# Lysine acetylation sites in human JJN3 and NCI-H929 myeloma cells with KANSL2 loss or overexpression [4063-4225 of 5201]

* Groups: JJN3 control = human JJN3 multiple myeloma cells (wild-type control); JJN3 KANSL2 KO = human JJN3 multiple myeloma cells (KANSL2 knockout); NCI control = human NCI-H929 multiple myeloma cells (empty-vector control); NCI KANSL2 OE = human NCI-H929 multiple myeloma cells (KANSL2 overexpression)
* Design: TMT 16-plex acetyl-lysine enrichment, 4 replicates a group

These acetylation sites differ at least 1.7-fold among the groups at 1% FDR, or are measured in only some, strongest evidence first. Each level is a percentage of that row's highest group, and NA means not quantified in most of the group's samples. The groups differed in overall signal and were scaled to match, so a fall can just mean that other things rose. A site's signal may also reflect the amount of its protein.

Gene name	Residue	Accession	Name	JJN3 control	JJN3 KANSL2 KO	NCI control	NCI KANSL2 OE
RRBP1	K1014	Q9P2E9	Ribosome-binding protein 1	54	67	100	83
PRKCD	K203	Q05655	Protein kinase C delta type	56	58	100	92
NCOA3	K35	Q9Y6Q9	Nuclear receptor coactivator 3	63	100	57	66
NUP88	K584	Q99567	Nuclear pore complex protein Nup88	100	91	59	52
ROCK1	K718	Q13464	Rho-associated protein kinase 1	100	93	60	56
MGA	K2942	Q8IWI9	MAX gene-associated protein	91	100	55	60
TRIM33	K774	Q9UPN9	E3 ubiquitin-protein ligase TRIM33	65	100	56	62
SLC30A9	K223	Q6PML9	Proton-coupled zinc antiporter SLC30A9, mitochondrial	60	56	98	100
ADAR	K902	P55265	Double-stranded RNA-specific adenosine deaminase	45	43	100	86
PDCD11	K167	Q14690	Protein RRP5 homolog	55	52	82	100
HMGA1	K18	P17096	High mobility group protein HMG-I/HMG-Y	69	100	71	50
PRDM1	K560	O75626	PR domain zinc finger protein 1	52	51	67	100
ACOT9	K157	Q9Y305	Acyl-coenzyme A thioesterase 9, mitochondrial	54	45	100	83
MYH9	K1492	P35579	Myosin-9	100	97	60	57
EIF4A2	K382	Q14240	Eukaryotic initiation factor 4A-II	100	99	49	51
SLC25A24	K437	Q6NUK1	Mitochondrial adenyl nucleotide antiporter SLC25A24	99	100	62	57
BCL9	K86	O00512	B-cell CLL/lymphoma 9 protein	74	100	56	58
ABCF3	K121	Q9NUQ8	ATP-binding cassette sub-family F member 3	100	80	54	59
NIPBL	K907	Q6KC79	Nipped-B-like protein	100	93	58	53
HARS2	K52	P49590	Probable histidine--tRNA ligase, mitochondrial	99	100	54	55
NKRF	K50	O15226	NF-kappa-B-repressing factor	100	81	41	53
HNRNPU	K28	Q00839	Heterogeneous nuclear ribonucleoprotein U	69	100	52	49
TXN	K81	P10599	Thioredoxin	52	55	100	84
PRDM1	K278	O75626	PR domain zinc finger protein 1	57	68	96	100
NDUFS7	K136	O75251	NADH dehydrogenase [ubiquinone] iron-sulfur protein 7, mitochondrial	59	42	93	100
HSPD1	K75	P10809	60 kDa heat shock protein, mitochondrial	48	60	100	83
HMGN1	K14	P05114	Non-histone chromosomal protein HMG-14	85	100	56	51
CXXC5	K37	Q7LFL8	CXXC-type zinc finger protein 5	96	100	49	48
UBA2	K553	Q9UBT2	SUMO-activating enzyme subunit 2	81	100	60	56
ZMPSTE24	K437	O75844	CAAX prenyl protease 1 homolog	53	54	96	100
EML4	K197	Q9HC35	Echinoderm microtubule-associated protein-like 4	100	88	53	48
SCNM1	K157	Q9BWG6	Sodium channel modifier 1	94	100	55	77
PRKCD	K275	Q05655	Protein kinase C delta type	56	57	100	94
HDGF	K167	P51858	Hepatoma-derived growth factor	55	56	95	100
VIM	K235	P08670	Vimentin	72	100	82	49
NUMA1	K891	Q14980	Nuclear mitotic apparatus protein 1	52	54	69	100
ANXA2	K212	P07355	Annexin A2	100	91	72	57
NAA16/NAA15	K61	Q6N069	N-alpha-acetyltransferase 16, NatA auxiliary subunit	100	97	67	49
MDH1	K142	P40925	Malate dehydrogenase, cytoplasmic	57	56	100	88
FLII	K290	Q13045	Protein flightless-1 homolog	91	100	50	53
NCOA3	K781	Q9Y6Q9	Nuclear receptor coactivator 3	78	100	55	52
PDLIM5	K415	Q96HC4	PDZ and LIM domain protein 5	100	69	55	52
H1-4	K17	P10412	Histone H1.4	100	99	70	56
VCP	K696	P55072	Transitional endoplasmic reticulum ATPase	58	57	100	88
ARID1B	K1699	Q8NFD5	AT-rich interactive domain-containing protein 1B	56	62	94	100
COPA	K438	P53621	Coatomer subunit alpha	43	63	96	100
RPLP2	K21	P05387	Large ribosomal subunit protein P2	78	100	42	53
NOLC1	K347	Q14978	Nucleolar and coiled-body phosphoprotein 1	84	100	57	56
PPP2CA	K34	P67775	Serine/threonine-protein phosphatase 2A catalytic subunit alpha isoform	60	54	100	93
IMPA1	K49	P29218	Inositol monophosphatase 1	98	100	60	57
SH3GLB2	K173	Q9NR46	Endophilin-B2	52	53	98	100
EML6	K1544	Q6ZMW3	Echinoderm microtubule-associated protein-like 6	88	100	55	58
HP1BP3	K115	Q5SSJ5	Heterochromatin protein 1-binding protein 3	47	57	100	71
TOPBP1	K1506	Q92547	DNA topoisomerase 2-binding protein 1	100	61	55	63
NOP16	K12	Q9Y3C1	Nucleolar protein 16	47	50	85	100
CUL1	K337	Q13616	Cullin-1	51	54	91	100
SLK	K11	Q9H2G2	STE20-like serine/threonine-protein kinase	71	56	100	98
YWHAG	K10	P61981	14-3-3 protein gamma	60	57	99	100
NELFA	K255	Q9H3P2	Negative elongation factor A	49	100	42	58
MCRS1	K94	Q96EZ8	Microspherule protein 1	76	79	100	41
POLR2A	K226	P24928	DNA-directed RNA polymerase II subunit RPB1	57	46	88	100
DECR1	K97	Q16698	2,4-dienoyl-CoA reductase [(3E)-enoyl-CoA-producing], mitochondrial	100	86	63	55
TCERG1	K992	O14776	Transcription elongation regulator 1	51	53	100	96
AUTS2	K919	Q8WXX7	Autism susceptibility gene 2 protein	76	100	52	50
UBA1	K526	P22314	Ubiquitin-like modifier-activating enzyme 1	61	48	100	70
KLF16	K194	Q9BXK1	Krueppel-like factor 16	100	99	55	55
RPL31	K70	P62899	Large ribosomal subunit protein eL31	55	57	91	100
HSPA9	K368	P38646	Stress-70 protein, mitochondrial	57	64	100	86
DMXL2	K2767	Q8TDJ6	DmX-like protein 2	43	NA	100	90
KMT2D	K2985	O14686	Histone-lysine N-methyltransferase 2D	47	63	83	100
GTF2I	K744	P78347	General transcription factor II-I	64	53	100	100
CREBBP	K1583	Q92793	CREB-binding protein	88	100	47	54
PARP1	K134	P09874	Poly [ADP-ribose] polymerase 1	57	64	100	92
RSF1	K787	Q96T23	Remodeling and spacing factor 1	99	100	59	57
KPNA4	K6	O00629	Importin subunit alpha-3	100	83	46	38
SMC4	K1285	Q9NTJ3	Structural maintenance of chromosomes protein	60	49	67	100
EEF2	K386	P13639	Elongation factor 2	44	47	100	99
SMARCC1	K796	Q92922	SWI/SNF complex subunit SMARCC1	76	100	64	47
RPS16	K26	P62249	Small ribosomal subunit protein uS9	94	100	74	38
MAP1S	K885	Q66K74	Microtubule-associated protein 1S	100	62	54	55
UCHL1	K4	P09936	Ubiquitin carboxyl-terminal hydrolase isozyme L1	45	61	83	100
TMEM214	K382	Q6NUQ4	Transmembrane protein 214	65	51	95	100
RPF2	K270	Q9H7B2	Ribosome production factor 2 homolog	100	50	66	69
OCIAD2	K53	Q56VL3	OCIA domain-containing protein 2	67	43	100	88
LIG3	K878	P49916	DNA ligase 3	63	45	74	100
CORO1A	K233	P31146	Coronin-1A	100	91	59	51
PRPS2	K176	P11908	Ribose-phosphate pyrophosphokinase 2	97	100	54	48
AMACR	K341	Q9UHK6	Alpha-methylacyl-CoA racemase	42	47	100	84
MAEA	K38	Q7L5Y9	Macrophage erythroblast attacher	71	100	55	56
FKBP5	K396	Q13451	Peptidyl-prolyl cis-trans isomerase FKBP5	48	43	100	76
ISY1	K101	Q9ULR0	Pre-mRNA-splicing factor ISY1 homolog	100	92	52	62
HSP90B1	K682	P14625	Endoplasmin	42	42	100	90
LMNA	K181	P02545	Prelamin-A/C	56	58	100	89
PSMD10	K206	O75832	26S proteasome non-ATPase regulatory subunit 10	44	59	100	97
RBM25	K697	P49756	RNA-binding protein 25	83	100	55	49
WTAP	K155	Q15007	Pre-mRNA-splicing regulator WTAP	82	100	53	53
DNAJC1	K274	Q96KC8	DnaJ homolog subfamily C member 1	61	52	95	100
SNX3	K158	O60493	Sorting nexin-3	59	49	81	100
RBM27	K891	Q9P2N5	RNA-binding protein 27	94	100	54	62
KMT2C	K1965	Q8NEZ4	Histone-lysine N-methyltransferase 2C	73	100	52	49
ACAP1	K274	Q15027	Arf-GAP with coiled-coil, ANK repeat and PH domain-containing protein 1	84	100	61	56
LRPPRC	K1332	P42704	Leucine-rich PPR motif-containing protein, mitochondrial	56	59	87	100
PRP4K	K656	Q13523	Serine/threonine-protein kinase PRP4 homolog	80	100	53	58
CACYBP	K118	Q9HB71	Calcyclin-binding protein	50	42	99	100
NSUN2	K464	Q08J23	RNA cytosine C(5)-methyltransferase NSUN2	100	98	62	52
NDNF	K356	Q8TB73	Protein NDNF	52	62	100	95
RAD18	K370	Q9NS91	E3 ubiquitin-protein ligase RAD18	100	74	45	64
PEBP1	K150	P30086	Phosphatidylethanolamine-binding protein 1	53	61	100	90
PARP2	K21	Q9UGN5	Poly(ADP-ribose) polymerase 2	100	55	56	74
OPA1	K923	O60313	Dynamin-like GTPase OPA1, mitochondrial	100	81	55	62
HSPA1B	K56	P0DMV9	Heat shock 70 kDa protein 1B	50	100	52	35
AHNAK	K2589	Q09666	Neuroblast differentiation-associated protein AHNAK	91	100	66	56
NONO	K467	Q15233	Non-POU domain-containing octamer-binding protein	74	100	58	55
MYBL1	K610	P10243	Myb-related protein A	49	41	77	100
SPTAN1	K441	Q13813	Spectrin alpha chain, non-erythrocytic 1	85	100	62	55
EPRS1	K974	P07814	Bifunctional glutamate/proline--tRNA ligase	66	54	100	86
GTPBP4	K111	Q9BZE4	GTP-binding protein 4	56	56	84	100
NUMA1	K1571	Q14980	Nuclear mitotic apparatus protein 1	100	96	62	55
FNBP4	K648	Q8N3X1	Formin-binding protein 4	87	43	81	100
BUB1B	K250	O60566	Mitotic checkpoint serine/threonine-protein kinase BUB1 beta	100	85	52	66
CCM2	K35	Q9BSQ5	Cerebral cavernous malformations 2 protein	80	100	46	44
SUN2	K344	Q9UH99	SUN domain-containing protein 2	67	53	100	93
MGA	K634	Q8IWI9	MAX gene-associated protein	100	96	55	65
HNRNPK	K405	P61978	Heterogeneous nuclear ribonucleoprotein K	100	91	56	57
ATP5F1C	K55	P36542	ATP synthase F(1) complex subunit gamma, mitochondrial	63	55	94	100
CKAP5	K530	Q14008	Cytoskeleton-associated protein 5	100	72	52	51
ATP5F1B	K426	P06576	ATP synthase F(1) complex subunit beta, mitochondrial	59	54	100	91
CDK8	K367	P49336	Cyclin-dependent kinase 8	85	100	63	57
NCOA6	K2009	Q14686	Nuclear receptor coactivator 6	87	100	52	60
IK	K525	Q13123	Protein Red	44	50	73	100
ANXA6	K9	P08133	Annexin A6	100	94	54	56
HNRNPU	K238	Q00839	Heterogeneous nuclear ribonucleoprotein U	66	100	63	41
HARS2	K257	P49590	Probable histidine--tRNA ligase, mitochondrial	100	92	56	59
APEX1	K24	P27695	DNA repair nuclease/redox regulator APEX1	82	100	66	57
TPX2	K740	Q9ULW0	Targeting protein for Xklp2	100	59	47	62
DDA1	K65	Q9BW61	DET1- and DDB1-associated protein 1	100	99	62	55
GPI	K124	P06744	Glucose-6-phosphate isomerase	80	100	63	56
ACAT1	K223	P24752	Acetyl-CoA acetyltransferase, mitochondrial	65	48	100	95
DLGAP4	K944	Q9Y2H0	Disks large-associated protein 4	60	54	100	88
EP300	K14	Q09472	Histone acetyltransferase p300	73	100	55	61
ARHGDIA	K141	P52565	Rho GDP-dissociation inhibitor 1	54	65	92	100
SNRNP200	K971	O75643	U5 small nuclear ribonucleoprotein 200 kDa helicase	63	55	95	100
PPIL2	K490	Q13356	Peptidyl-prolyl cis-trans isomerase-like 2	100	89	54	67
PRRC2B	K528	Q5JSZ5	Protein PRRC2B	64	100	58	57
CNBP	K8	P62633	CCHC-type zinc finger nucleic acid binding protein	46	33	56	100
MORC3	K650	Q14149	MORC family CW-type zinc finger protein 3	100	98	55	59
RPL4	K374	P36578	Large ribosomal subunit protein uL4	61	100	56	65
SF3B1	K195	O75533	Splicing factor 3B subunit 1	100	80	53	60
HDAC2	K439	Q92769	Histone deacetylase 2	100	68	49	48
NNT	K290	Q13423	NAD(P) transhydrogenase, mitochondrial	51	45	97	100
CARM1	K184	Q86X55	Histone-arginine methyltransferase CARM1	58	48	88	100
NCL	K87	P19338	Nucleolin	81	100	56	57
SNRPD2	K18	P62316	Small nuclear ribonucleoprotein Sm D2	53	63	100	95
SQOR	K125	Q9Y6N5	Sulfide:quinone oxidoreductase, mitochondrial	97	100	78	53
LARS1	K103	Q9P2J5	Leucine--tRNA ligase, cytoplasmic	55	54	100	99
CCDC47	K351	Q96A33	PAT complex subunit CCDC47	100	92	68	54
MATR3	K608	P43243	Matrin-3	98	100	58	58
ACSL4	K670	O60488	Long-chain-fatty-acid--CoA ligase 4	57	63	93	100
SKIC3	K34	Q6PGP7	Superkiller complex protein 3	65	52	95	100
NSRP1	K488	Q9H0G5	Nuclear speckle splicing regulatory protein 1	82	100	51	53
AGPAT5	K315	Q9NUQ2	1-acyl-sn-glycerol-3-phosphate acyltransferase epsilon	60	52	97	100
SEC16A	K622	O15027	Protein transport protein Sec16A	71	100	52	54
OPTN	K106	Q96CV9	Optineurin	100	94	59	57